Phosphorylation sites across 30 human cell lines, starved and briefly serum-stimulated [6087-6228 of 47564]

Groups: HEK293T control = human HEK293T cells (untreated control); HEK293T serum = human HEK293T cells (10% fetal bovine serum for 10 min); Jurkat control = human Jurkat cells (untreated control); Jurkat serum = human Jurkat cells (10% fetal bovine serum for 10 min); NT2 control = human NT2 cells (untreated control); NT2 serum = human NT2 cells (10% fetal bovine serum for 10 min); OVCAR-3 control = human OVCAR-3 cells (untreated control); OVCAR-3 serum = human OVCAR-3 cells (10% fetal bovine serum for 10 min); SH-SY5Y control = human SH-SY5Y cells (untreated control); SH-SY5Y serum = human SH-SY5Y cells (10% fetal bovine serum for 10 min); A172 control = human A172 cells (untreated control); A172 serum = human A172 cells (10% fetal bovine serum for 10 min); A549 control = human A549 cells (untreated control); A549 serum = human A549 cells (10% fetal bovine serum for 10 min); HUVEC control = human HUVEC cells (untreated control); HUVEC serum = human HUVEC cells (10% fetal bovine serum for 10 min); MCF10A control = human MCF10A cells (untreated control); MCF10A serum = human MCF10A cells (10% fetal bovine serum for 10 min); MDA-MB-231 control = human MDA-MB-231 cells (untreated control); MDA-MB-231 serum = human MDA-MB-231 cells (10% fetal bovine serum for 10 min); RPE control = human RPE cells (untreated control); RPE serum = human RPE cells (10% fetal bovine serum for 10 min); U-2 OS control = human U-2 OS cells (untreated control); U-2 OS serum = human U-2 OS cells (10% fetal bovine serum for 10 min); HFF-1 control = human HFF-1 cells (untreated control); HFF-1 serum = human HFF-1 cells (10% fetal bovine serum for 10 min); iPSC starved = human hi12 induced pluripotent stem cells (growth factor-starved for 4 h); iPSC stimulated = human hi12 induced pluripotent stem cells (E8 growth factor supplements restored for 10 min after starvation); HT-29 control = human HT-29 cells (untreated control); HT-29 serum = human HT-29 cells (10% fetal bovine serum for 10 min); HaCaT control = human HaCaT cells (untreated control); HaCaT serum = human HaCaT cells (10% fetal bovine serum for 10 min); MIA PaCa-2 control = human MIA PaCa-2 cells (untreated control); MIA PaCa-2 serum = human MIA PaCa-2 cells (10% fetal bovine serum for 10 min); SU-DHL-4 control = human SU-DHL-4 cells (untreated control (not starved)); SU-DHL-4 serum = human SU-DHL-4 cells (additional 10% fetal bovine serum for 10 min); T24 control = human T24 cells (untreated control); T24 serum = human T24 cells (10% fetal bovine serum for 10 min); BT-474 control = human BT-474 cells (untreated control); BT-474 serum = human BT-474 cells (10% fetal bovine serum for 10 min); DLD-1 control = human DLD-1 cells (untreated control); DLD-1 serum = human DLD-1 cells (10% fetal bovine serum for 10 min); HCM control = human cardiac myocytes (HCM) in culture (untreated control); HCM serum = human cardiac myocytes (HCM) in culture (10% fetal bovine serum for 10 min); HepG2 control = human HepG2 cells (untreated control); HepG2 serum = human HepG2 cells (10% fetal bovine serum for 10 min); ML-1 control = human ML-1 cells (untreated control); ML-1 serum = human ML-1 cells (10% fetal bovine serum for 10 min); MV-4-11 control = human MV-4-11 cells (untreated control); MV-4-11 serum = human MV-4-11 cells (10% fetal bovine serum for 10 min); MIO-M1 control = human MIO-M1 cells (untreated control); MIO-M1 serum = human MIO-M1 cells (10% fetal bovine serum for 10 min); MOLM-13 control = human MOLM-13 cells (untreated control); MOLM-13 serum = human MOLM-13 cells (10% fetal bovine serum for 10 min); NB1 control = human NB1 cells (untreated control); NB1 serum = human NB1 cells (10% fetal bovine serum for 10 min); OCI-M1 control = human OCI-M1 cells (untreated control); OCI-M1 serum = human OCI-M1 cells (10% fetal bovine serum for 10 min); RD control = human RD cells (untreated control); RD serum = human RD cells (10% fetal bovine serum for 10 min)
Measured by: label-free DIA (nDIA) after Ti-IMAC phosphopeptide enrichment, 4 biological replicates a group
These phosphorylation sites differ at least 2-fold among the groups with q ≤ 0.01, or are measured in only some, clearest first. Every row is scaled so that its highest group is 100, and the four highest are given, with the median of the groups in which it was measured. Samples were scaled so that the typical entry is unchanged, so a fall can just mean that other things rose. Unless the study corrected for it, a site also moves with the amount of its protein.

STAU2 S416 – Double-stranded RNA-binding protein Staufen homolog 2 [Q9NUL3]: OCI-M1 serum (100), MOLM-13 control (97), OCI-M1 control (97), MOLM-13 serum (87), median of 60 (22)
HNRNPA1 S95 – Heterogeneous nuclear ribonucleoprotein A1 [P09651]: SU-DHL-4 control (100), SU-DHL-4 serum (79), MOLM-13 serum (19), MOLM-13 control (18), median of 60 (3)
EPS15L1 S49 – Epidermal growth factor receptor substrate 15-like 1 [Q9UBC2]: HEK293T serum (100), HEK293T control (98), NT2 control (84), MIO-M1 control (81), median of 26 (22)
CLCN2 T20 – Chloride channel protein 2 [P51788]: MDA-MB-231 serum (100), MIO-M1 serum (92), BT-474 serum (71), OVCAR-3 control (68), median of 36 (16)
RELL1 S157 – RELT-like protein 1 [Q8IUW5]: U-2 OS serum (100), A549 serum (80), HUVEC serum (72), T24 serum (61), median of 46 (13)
REXO1 S499 – RNA exonuclease 1 homolog [Q8N1G1]: MIA PaCa-2 control (100), HT-29 serum (97), MIA PaCa-2 serum (95), HaCaT serum (93), median of 36 (13)
HIVEP2 S389 – Transcription factor HIVEP2 [P31629]: NB1 control (100), MCF10A serum (64), NB1 serum (46), RD serum (10), median of 40 (2)
C2CD4C S206 – C2 calcium-dependent domain-containing protein 4C [Q8TF44]: A172 serum (100), A172 control (96), U-2 OS control (94), U-2 OS serum (62), median of 28 (6)
PBX2 S151 – Pre-B-cell leukemia transcription factor 2 [P40425]: SH-SY5Y control (100), SU-DHL-4 serum (88), SH-SY5Y serum (87), SU-DHL-4 control (74), median of 60 (9)
ZMYND8 S432 – MYND-type zinc finger-containing chromatin reader ZMYND8 [Q9ULU4]: BT-474 control (100), NT2 serum (85), NT2 control (63), iPSC starved (63), median of 58 (11)
AHNAK S4960 – Neuroblast differentiation-associated protein AHNAK [Q09666]: HUVEC serum (100), A172 serum (100), MDA-MB-231 serum (69), U-2 OS serum (67), median of 44 (14)
ASXL2 S1154 – Putative Polycomb group protein ASXL2 [Q76L83]: MV-4-11 control (100), MV-4-11 serum (99), HepG2 serum (98), DLD-1 serum (98), median of 44 (37)
PPP1R12A T696 – Protein phosphatase 1 regulatory subunit 12A [O14974]: HFF-1 control (100), HFF-1 serum (91), RPE serum (59), RPE control (55), median of 60 (14)
TNRC18 S1127 – Trinucleotide repeat-containing gene 18 protein [O15417]: BT-474 control (100), BT-474 serum (90), HaCaT control (76), DLD-1 control (65), median of 60 (38)
CREBBP S1763 – CREB-binding protein [Q92793]: U-2 OS control (100), U-2 OS serum (100), iPSC stimulated (52), iPSC starved (48), median of 36 (18)
CDC14A S583 – Dual specificity protein phosphatase CDC14A [Q9UNH5]: DLD-1 control (100), DLD-1 serum (69), MDA-MB-231 control (58), NT2 serum (57), median of 56 (24)
STAG2 S1061 – Cohesin subunit SA-2 [Q8N3U4]: A549 control (100), MOLM-13 serum (74), HEK293T serum (73), A549 serum (69), median of 60 (31)
RAB7A S111 – Ras-related protein Rab-7a [P51149]: OCI-M1 control (100), OCI-M1 serum (94), MIA PaCa-2 control (79), NB1 control (76), median of 48 (21)
VAMP8 S18 – Vesicle-associated membrane protein 8 [Q9BV40]: MCF10A serum (100), MOLM-13 control (81), MOLM-13 serum (73), MV-4-11 control (56), median of 20 (13)
TAF4 S543 – Transcription initiation factor TFIID subunit 4 [O00268]: SU-DHL-4 control (100), SU-DHL-4 serum (78), HT-29 control (52), HT-29 serum (51), median of 60 (22)
PRKDC S687 – DNA-dependent protein kinase catalytic subunit [P78527]: MOLM-13 serum (100), MOLM-13 control (82), OCI-M1 serum (54), SU-DHL-4 control (53), median of 60 (4)
RNF31 S383 – E3 ubiquitin-protein ligase RNF31 [Q96EP0]: ML-1 serum (100), HFF-1 serum (66), MCF10A serum (55), ML-1 control (48), median of 54 (3)
EEPD1 S31 – Endonuclease/exonuclease/phosphatase family domain-containing protein 1 [Q7L9B9]: SU-DHL-4 serum (100), SU-DHL-4 control (81), HT-29 serum (51), MV-4-11 control (45), median of 40 (6)
SACS S2511 – Sacsin [Q9NZJ4]: RPE serum (100), HUVEC control (89), RPE control (78), NB1 serum (72), median of 56 (29)
AGPS S589 – Alkyldihydroxyacetonephosphate synthase, peroxisomal [O00116]: HUVEC control (100), HUVEC serum (79), SU-DHL-4 serum (64), SU-DHL-4 control (57), median of 54 (9)
CA2 S29 – Carbonic anhydrase 2 [P00918]: MOLM-13 serum (100), MOLM-13 control (99), OVCAR-3 serum (41), OVCAR-3 control (41), median of 14 (5)
NUP98 S839 – Nuclear pore complex protein Nup98-Nup96 [P52948]: Jurkat serum (100), Jurkat control (95), HEK293T control (93), HEK293T serum (86), median of 58 (18)
ARID4A S676 – AT-rich interactive domain-containing protein 4A [P29374]: HFF-1 serum (100), U-2 OS serum (85), HCM control (84), T24 serum (71), median of 48 (14)
NUP214 S610 – Nuclear pore complex protein Nup214 [P35658]: HCM serum (100), NB1 serum (98), DLD-1 serum (71), BT-474 serum (67), median of 46 (13)
NSUN5P2 T258 – Putative methyltransferase NSUN5C [Q63ZY6]: Jurkat control (100), SU-DHL-4 control (94), SU-DHL-4 serum (90), MIA PaCa-2 control (85), median of 52 (9)
NSUN5P2 S260 – Putative methyltransferase NSUN5C [Q63ZY6]: Jurkat control (100), SU-DHL-4 control (94), SU-DHL-4 serum (90), MIA PaCa-2 control (85), median of 52 (9)
HSPA4 Y336 – Heat shock 70 kDa protein 4 [P34932]: SU-DHL-4 control (100), SU-DHL-4 serum (95), OCI-M1 control (34), OCI-M1 serum (34), median of 34 (2)
TYSND1 T107 – Peroxisomal leader peptide-processing protease [Q2T9J0]: ML-1 control (100), BT-474 control (73), RD control (67), ML-1 serum (62), median of 40 (24)
INCENP S269 – Inner centromere protein [Q9NQS7]: iPSC stimulated (100), NT2 serum (94), iPSC starved (78), NT2 control (59), median of 48 (22)
APLP2 Y755 – Amyloid beta precursor like protein 2 [Q06481]: HCM serum (100), HCM control (87), HepG2 serum (67), HepG2 control (64), median of 36 (6)
SRSF1 S238 – Serine/arginine-rich splicing factor 1 [Q07955]: SU-DHL-4 serum (100), SU-DHL-4 control (59), MIA PaCa-2 control (46), Jurkat control (42), median of 34 (7)
CASKIN1 S1257 – Caskin-1 [Q8WXD9]: NB1 control (100), NB1 serum (98), SH-SY5Y control (32), HEK293T control (31), median of 34 (5)
FAM184A S1087 – Protein FAM184A [Q8NB25]: NB1 serum (100), NB1 control (77), SH-SY5Y serum (33), HepG2 serum (28), median of 26 (7)
NEO1 S1272 – Neogenin [Q92859]: NB1 serum (100), ML-1 serum (96), MIO-M1 serum (84), OCI-M1 serum (49), median of 34 (10)
PACSIN3 T324 – Protein kinase C and casein kinase substrate in neurons protein 3 [Q9UKS6]: HepG2 control (100), HepG2 serum (91), MCF10A control (83), HFF-1 control (78), median of 40 (20)
ARHGEF12 S1327 – Rho guanine nucleotide exchange factor 12 [Q9NZN5]: HCM serum (100), HFF-1 serum (92), HT-29 serum (85), RPE serum (81), median of 56 (28)
IRF2BP2 S457 – Interferon regulatory factor 2-binding protein 2 [Q7Z5L9]: MV-4-11 control (100), HepG2 control (93), MV-4-11 serum (86), HepG2 serum (85), median of 60 (20)
ANK3 S4342 – Ankyrin-3 [Q12955]: HCM serum (100), MCF10A serum (52), HCM control (48), OVCAR-3 serum (46), median of 38 (7)
ANKHD1 T1653 – Ankyrin repeat and KH domain-containing protein 1 [Q8IWZ3]: BT-474 serum (100), OCI-M1 control (87), BT-474 control (86), Jurkat serum (73), median of 48 (27)
CRTC3 S162 – CREB-regulated transcription coactivator 3 [Q6UUV7]: HFF-1 control (100), HFF-1 serum (82), MIO-M1 control (47), HCM serum (45), median of 60 (26)
C2CD2L S59 – Phospholipid transfer protein C2CD2L [O14523]: T24 control (100), HepG2 serum (100), RD control (99), HCM control (98), median of 32 (26)
SH3RF1 S127 – E3 ubiquitin-protein ligase SH3RF1 [Q7Z6J0]: RPE serum (100), HCM serum (89), MDA-MB-231 serum (83), HCM control (81), median of 36 (11)
TPR S2037 – Nucleoprotein TPR [P12270]: HepG2 serum (100), HepG2 control (97), RD serum (68), SU-DHL-4 control (64), median of 60 (33)
ERF S131 – ETS domain-containing transcription factor ERF [P50548]: MIO-M1 serum (100), MIO-M1 control (97), RPE control (83), RPE serum (73), median of 60 (20)
GOLM2 S68 – Protein GOLM2 [Q6P4E1]: HepG2 serum (100), HepG2 control (67), T24 control (26), ML-1 serum (25), median of 44 (5)
RMI1 S292 – RecQ-mediated genome instability protein 1 [Q9H9A7]: BT-474 serum (100), DLD-1 serum (89), BT-474 control (72), T24 control (71), median of 60 (31)
CDK17 S165 – Cyclin-dependent kinase 17 [Q00537]: HUVEC serum (100), HUVEC control (87), T24 serum (31), RPE serum (29), median of 60 (4)
ELFN2 S636 – Protein phosphatase 1 regulatory subunit 29 [Q5R3F8]: T24 control (100), ML-1 control (93), ML-1 serum (79), T24 serum (63), median of 26 (7)
ZNF318 S2243 – Zinc finger protein 318 [Q5VUA4]: SU-DHL-4 serum (100), SU-DHL-4 control (55), A172 control (49), iPSC stimulated (48), median of 58 (25)
CAMKK2 S114 – Calcium/calmodulin-dependent protein kinase kinase 2 [Q96RR4]: HT-29 control (100), HT-29 serum (50), HEK293T control (48), HCM control (40), median of 46 (4)
BDKRB2 T369 – B2 bradykinin receptor [P30411]: HFF-1 control (100), HFF-1 serum (85), A549 control (8), MCF10A serum (7), median of 22 (2)
CRACDL S92 – CRACD-like protein [Q6NV74]: BT-474 serum (100), BT-474 control (89), MCF10A control (80), MCF10A serum (50), median of 28 (13)
RRP1B S392 – Ribosomal RNA processing protein 1 homolog B [Q14684]: Jurkat serum (100), Jurkat control (56), OCI-M1 serum (35), OCI-M1 control (33), median of 34 (6)
DAP3 S280 – Small ribosomal subunit protein mS29 [P51398]: HepG2 serum (100), HepG2 control (92), MOLM-13 serum (19), MOLM-13 control (19), median of 38 (5)
ACD S356 – Adrenocortical dysplasia protein homolog [Q96AP0]: OCI-M1 control (100), SU-DHL-4 serum (99), Jurkat control (92), SU-DHL-4 control (85), median of 48 (15)
CAMSAP1 S1398 – Calmodulin-regulated spectrin-associated protein 1 [Q5T5Y3]: Jurkat control (100), Jurkat serum (76), RPE serum (30), HCM serum (29), median of 58 (12)
HNRNPK S284 – Heterogeneous nuclear ribonucleoprotein K [P61978]: MIA PaCa-2 control (100), MIA PaCa-2 serum (98), SU-DHL-4 serum (86), T24 serum (78), median of 60 (3)
PWP1 S485 – Periodic tryptophan protein 1 homolog [Q13610]: MDA-MB-231 serum (100), MCF10A serum (96), ML-1 serum (90), MCF10A control (80), median of 58 (7)
CKAP5 S1861 – Cytoskeleton-associated protein 5 [Q14008]: MDA-MB-231 serum (100), MIO-M1 serum (90), SU-DHL-4 serum (63), RPE serum (57), median of 32 (13)
ARHGAP31 S1346 – Rho GTPase-activating protein 31 [Q2M1Z3]: HUVEC control (100), HUVEC serum (96), MIO-M1 control (22), U-2 OS control (17), median of 32 (4)
ESCO2 S29 – N-acetyltransferase ESCO2 [Q56NI9]: MV-4-11 serum (100), MV-4-11 control (91), MOLM-13 control (68), MOLM-13 serum (46), median of 52 (10)
CARMIL2 S1362 – Capping protein, Arp2/3 and myosin-I linker protein 2 [Q6F5E8]: NB1 serum (100), NB1 control (84), HCM serum (66), HCM control (58), median of 36 (5)
YTHDF3 S385 – YTH domain-containing family protein 3 [Q7Z739]: HCM control (100), HCM serum (98), OVCAR-3 control (92), MOLM-13 serum (89), median of 54 (62)
HOXA4 S109 – Homeobox protein Hox-A4 [Q00056]: OVCAR-3 control (100), OVCAR-3 serum (80), MCF10A control (62), T24 control (61), median of 32 (11)
SRRM2 S2343 – Serine/arginine repetitive matrix protein 2 [Q9UQ35]: SU-DHL-4 control (100), A549 control (94), SU-DHL-4 serum (73), U-2 OS control (55), median of 56 (6)
ARHGEF11 S556 – Rho guanine nucleotide exchange factor 11 [O15085]: HFF-1 serum (100), NB1 serum (99), NB1 control (95), RPE serum (84), median of 58 (24)
SEC22B S168 – Vesicle-trafficking protein SEC22b [O75396]: Jurkat control (100), Jurkat serum (30), T24 serum (16), T24 control (14), median of 38 (3)
AHNAK S1990 – Neuroblast differentiation-associated protein AHNAK [Q09666]: MIO-M1 serum (100), HFF-1 serum (94), HFF-1 control (85), HCM serum (77), median of 54 (16)
VCPIP1 S757 – Deubiquitinating protein VCPIP1 [Q96JH7]: T24 control (100), MDA-MB-231 control (89), OVCAR-3 control (82), T24 serum (78), median of 60 (19)
KAT6B S445 – Histone acetyltransferase KAT6B [Q8WYB5]: SU-DHL-4 control (100), SU-DHL-4 serum (77), HEK293T control (29), OCI-M1 control (28), median of 52 (7)
MFF S157 – Mitochondrial fission factor [Q9GZY8]: MIA PaCa-2 serum (100), MIA PaCa-2 control (69), HaCaT serum (58), T24 serum (50), median of 60 (4)
MICALL1 S414 – MICAL-like protein 1 [Q8N3F8]: MCF10A serum (100), MCF10A control (83), HUVEC serum (37), HFF-1 serum (36), median of 36 (8)
RASSF7 S232 – Ras association domain-containing protein 7 [Q02833]: DLD-1 serum (100), DLD-1 control (71), U-2 OS serum (47), HT-29 control (44), median of 32 (24)
TNRC18 S263 – Trinucleotide repeat-containing gene 18 protein [O15417]: BT-474 control (100), DLD-1 serum (99), HepG2 serum (98), DLD-1 control (98), median of 60 (23)
ORC1 S287 – Origin recognition complex subunit 1 [Q13415]: OCI-M1 serum (100), OCI-M1 control (93), MOLM-13 serum (91), MOLM-13 control (89), median of 50 (21)
FGFR4 S419 – Fibroblast growth factor receptor 4 [P22455]: HepG2 control (100), HepG2 serum (94), BT-474 control (32), A549 control (23), median of 34 (6)
PHF1 S504 – PHD finger protein 1 [O43189]: HCM serum (100), OCI-M1 serum (65), HFF-1 serum (58), OCI-M1 control (53), median of 44 (10)
PKN1 S537 – Serine/threonine-protein kinase N1 [Q16512]: OCI-M1 control (100), OCI-M1 serum (98), Jurkat control (65), Jurkat serum (65), median of 46 (11)
RAF1 S233 – RAF proto-oncogene serine/threonine-protein kinase [P04049]: NB1 serum (100), MDA-MB-231 serum (91), MCF10A control (88), MIO-M1 serum (78), median of 54 (17)
PSD4 S1019 – PH and SEC7 domain-containing protein 4 [Q8NDX1]: SU-DHL-4 serum (100), SU-DHL-4 control (97), MV-4-11 control (74), MOLM-13 control (72), median of 44 (8)
PDZD8 S967 – PDZ domain-containing protein 8 [Q8NEN9]: OCI-M1 control (100), OCI-M1 serum (96), A549 control (53), HT-29 control (50), median of 60 (9)
SLC19A1 S583 – Reduced folate transporter [P41440]: MV-4-11 serum (100), OVCAR-3 serum (68), OVCAR-3 control (68), MV-4-11 control (59), median of 30 (4)
RPS27L Y31 – Ribosomal protein eS27-like [Q71UM5]: A549 control (100), HFF-1 control (96), A549 serum (80), HFF-1 serum (72), median of 40 (23)
DNMT3B T383 – DNA (cytosine-5)-methyltransferase 3B [Q9UBC3]: iPSC stimulated (100), iPSC starved (94), NT2 serum (20), NT2 control (17), median of 14 (<1)
HEXIM1 S69 – Protein HEXIM1 [O94992]: ML-1 serum (100), ML-1 control (32), OVCAR-3 control (30), U-2 OS serum (24), median of 38 (4)
AKNA S997 – Microtubule organization protein AKNA [Q7Z591]: SU-DHL-4 control (100), SU-DHL-4 serum (89), MV-4-11 serum (65), MV-4-11 control (60), median of 34 (3)
BEGAIN S385 – Brain-enriched guanylate kinase-associated protein [Q9BUH8]: NB1 control (100), NB1 serum (74), SH-SY5Y serum (5), MIA PaCa-2 control (4), median of 16 (1)
RPL23 S17 – Large ribosomal subunit protein uL14 [P62829]: MOLM-13 control (100), MOLM-13 serum (85), SU-DHL-4 control (79), OCI-M1 control (73), median of 48 (10)
SFPQ S268 – Splicing factor, proline- and glutamine-rich [P23246]: SU-DHL-4 control (100), SU-DHL-4 serum (75), SH-SY5Y control (54), SH-SY5Y serum (44), median of 34 (11)
PDE4D S190 – 3',5'-cyclic-AMP phosphodiesterase 4D [Q08499]: ML-1 serum (100), ML-1 control (45), SH-SY5Y serum (43), MCF10A control (39), median of 26 (7)
MAP7D1 S286 – MAP7 domain-containing protein 1 [Q3KQU3]: HCM control (100), HCM serum (59), MIO-M1 serum (47), ML-1 serum (33), median of 48 (7)
TNFAIP2 S632 – Tumor necrosis factor alpha-induced protein 2 [Q03169]: OVCAR-3 control (100), MCF10A control (86), OVCAR-3 serum (72), HT-29 control (72), median of 38 (7)
GATAD2B S334 – Transcriptional repressor p66-beta [Q8WXI9]: NB1 serum (100), NB1 control (92), SH-SY5Y serum (84), HepG2 serum (57), median of 46 (27)
POP1 S367 – Ribonucleases P/MRP protein subunit POP1 [Q99575]: MOLM-13 control (100), MOLM-13 serum (95), ML-1 control (83), RD control (83), median of 60 (38)
NFIB S312 – Nuclear factor 1 B-type [O00712]: OVCAR-3 control (100), OVCAR-3 serum (92), SH-SY5Y control (46), T24 serum (32), median of 28 (9)
RPS6KA4 S347 – Ribosomal protein S6 kinase alpha-4 [O75676]: MV-4-11 serum (100), MV-4-11 control (86), MIA PaCa-2 serum (83), HaCaT serum (81), median of 58 (19)
PPP1R13L S110 – RelA-associated inhibitor [Q8WUF5]: MDA-MB-231 control (100), T24 serum (68), U-2 OS serum (66), HaCaT control (65), median of 38 (5)
YTHDF2 S39 – YTH domain-containing family protein 2 [Q9Y5A9]: OCI-M1 serum (100), T24 serum (94), iPSC stimulated (81), MOLM-13 serum (78), median of 48 (10)
FLNA S2128 – Filamin-A [P21333]: MIO-M1 control (100), MIO-M1 serum (72), HUVEC control (63), HCM control (53), median of 26 (12)
MAFK S25 – Transcription factor MafK [O60675]: SU-DHL-4 serum (100), A549 control (60), SU-DHL-4 control (56), A549 serum (46), median of 42 (9)
SLX4 S884 – Structure-specific endonuclease subunit SLX4 [Q8IY92]: U-2 OS control (100), U-2 OS serum (98), MV-4-11 serum (89), MOLM-13 control (84), median of 56 (25)
STEAP3 S17 – Metalloreductase STEAP3 [Q658P3]: A172 control (100), A172 serum (88), MCF10A control (70), RPE control (63), median of 56 (12)
DUSP16 S501 – Dual specificity protein phosphatase 16 [Q9BY84]: HT-29 serum (100), BT-474 serum (95), DLD-1 serum (85), iPSC stimulated (79), median of 50 (21)
USP36 S952 – Ubiquitin carboxyl-terminal hydrolase 36 [Q9P275]: Jurkat serum (100), Jurkat control (82), MOLM-13 control (59), NT2 serum (58), median of 58 (14)
MAST2 S931 – Microtubule-associated serine/threonine-protein kinase 2 [Q6P0Q8]: MIO-M1 serum (100), HCM control (60), MCF10A control (58), RD control (52), median of 56 (16)
NES S556 – Nestin [P48681]: RD serum (100), ML-1 serum (99), RD control (98), ML-1 control (79), median of 36 (17)
GIT2 S614 – ARF GTPase-activating protein GIT2 [Q14161]: HFF-1 serum (100), HFF-1 control (70), HCM serum (61), HCM control (42), median of 56 (10)
PICALM S307 – Phosphatidylinositol-binding clathrin assembly protein [Q13492]: RPE serum (100), HFF-1 serum (99), A549 serum (94), HCM serum (54), median of 28 (7)
MAST2 S230 – Microtubule-associated serine/threonine-protein kinase 2 [Q6P0Q8]: MCF10A control (100), MCF10A serum (77), HUVEC control (37), HCM control (36), median of 58 (8)
AKAP10 S52 – A-kinase anchor protein 10, mitochondrial [O43572]: MDA-MB-231 control (100), A549 control (92), HaCaT control (76), NB1 control (66), median of 60 (29)
LUZP1 S611 – Leucine zipper protein 1 [Q86V48]: HCM control (100), HUVEC control (81), HT-29 control (80), HUVEC serum (60), median of 58 (9)
ITCH S240 – E3 ubiquitin-protein ligase Itchy homolog [Q96J02]: BT-474 serum (100), HFF-1 control (90), BT-474 control (85), T24 control (79), median of 60 (21)
ATXN7L1 S134 – Ataxin-7-like protein 1 [Q9ULK2]: HT-29 control (100), HT-29 serum (96), BT-474 serum (85), BT-474 control (82), median of 50 (21)
IL10RB T317 – Interleukin-10 receptor subunit beta [Q08334]: OVCAR-3 control (100), OVCAR-3 serum (96), OCI-M1 serum (71), OCI-M1 control (69), median of 30 (18)
GYS1 S727 – Glycogen [starch] synthase, muscle [P13807]: Jurkat control (100), Jurkat serum (87), HUVEC control (84), HUVEC serum (81), median of 58 (14)
RASAL2 S16 – Ras GTPase-activating protein nGAP [Q9UJF2]: RPE serum (100), ML-1 serum (87), RPE control (83), ML-1 control (80), median of 54 (32)
PRC1 S571 – Protein regulator of cytokinesis 1 [O43663]: HEK293T control (100), MIO-M1 serum (78), HEK293T serum (68), ML-1 serum (63), median of 54 (10)
ARID2 S1470 – AT-rich interactive domain-containing protein 2 [Q68CP9]: SU-DHL-4 control (100), MV-4-11 serum (94), MV-4-11 control (93), MOLM-13 serum (80), median of 58 (29)
RAPH1 S845 – Ras-associated and pleckstrin homology domains-containing protein 1 [Q70E73]: MIO-M1 serum (100), MIO-M1 control (78), ML-1 control (76), HCM control (63), median of 50 (12)
ZNF516 S926 – Zinc finger protein 516 [Q92618]: SH-SY5Y control (100), SH-SY5Y serum (98), HFF-1 control (69), SU-DHL-4 control (66), median of 52 (6)
PHLDB1 T516 – Pleckstrin homology-like domain family B member 1 [Q86UU1]: RPE control (100), HFF-1 control (96), HUVEC control (94), HUVEC serum (59), median of 44 (6)
MED24 S873 – Mediator of RNA polymerase II transcription subunit 24 [O75448]: Jurkat serum (100), Jurkat control (97), A549 control (84), HaCaT control (82), median of 60 (42)
UTP25 S10 – U3 small nucleolar RNA-associated protein 25 homolog [Q68CQ4]: MCF10A serum (100), HCM serum (84), T24 serum (61), MIO-M1 serum (48), median of 52 (4)
ITPR3 S2670 – Inositol 1,4,5-trisphosphate-gated calcium channel ITPR3 [Q14573]: HT-29 serum (100), HT-29 control (93), MCF10A control (69), RPE control (49), median of 56 (15)
EPB41 S712 – Protein 4.1 [P11171]: SH-SY5Y control (100), SH-SY5Y serum (95), NB1 control (53), OCI-M1 serum (45), median of 44 (9)
NCOA6 S2018 – Nuclear receptor coactivator 6 [Q14686]: BT-474 serum (100), HT-29 serum (56), HT-29 control (48), MV-4-11 control (47), median of 54 (17)
YTHDC2 S1281 – 3'-5' RNA helicase YTHDC2 [Q9H6S0]: SU-DHL-4 control (100), SU-DHL-4 serum (100), Jurkat control (76), Jurkat serum (65), median of 52 (23)
NECTIN2 S433 – Nectin-2 [Q92692]: A549 control (100), iPSC stimulated (92), A549 serum (92), iPSC starved (91), median of 58 (36)
SREBF2 S469 – Sterol regulatory element-binding protein 2 [Q12772]: Jurkat control (100), Jurkat serum (90), HepG2 control (25), MOLM-13 control (25), median of 52 (4)
KIF26B S1132 – Kinesin-like protein KIF26B [Q2KJY2]: SH-SY5Y control (100), NB1 control (92), SH-SY5Y serum (91), NB1 serum (49), median of 16 (2)
PLEKHG4B S973 – Pleckstrin homology domain-containing family G member 4B [Q96PX9]: BT-474 control (100), BT-474 serum (90), iPSC stimulated (10), iPSC starved (9), median of 12 (4)
NDRG2 S332 – Protein NDRG2 [Q9UN36]: HepG2 serum (100), U-2 OS serum (77), HepG2 control (69), U-2 OS control (56), median of 56 (19)
BASP1 S164 – Brain acid soluble protein 1 [P80723]: SU-DHL-4 control (100), SU-DHL-4 serum (84), T24 control (57), HFF-1 control (56), median of 46 (16)
TP53BP1 S208 – TP53-binding protein 1 [Q12888]: RD serum (100), RD control (87), HT-29 serum (59), HT-29 control (57), median of 42 (22)
LYN S11 – Tyrosine-protein kinase Lyn [P07948]: MIA PaCa-2 serum (100), MIA PaCa-2 control (85), SU-DHL-4 control (78), SU-DHL-4 serum (74), median of 30 (11)
HDAC5 S1108 – Histone deacetylase 5 [Q9UQL6]: NB1 control (100), SU-DHL-4 serum (82), HFF-1 control (63), MV-4-11 serum (48), median of 60 (10)
GPRIN1 S914 – G protein-regulated inducer of neurite outgrowth 1 [Q7Z2K8]: SH-SY5Y serum (100), NB1 serum (88), NB1 control (88), MIA PaCa-2 serum (85), median of 50 (9)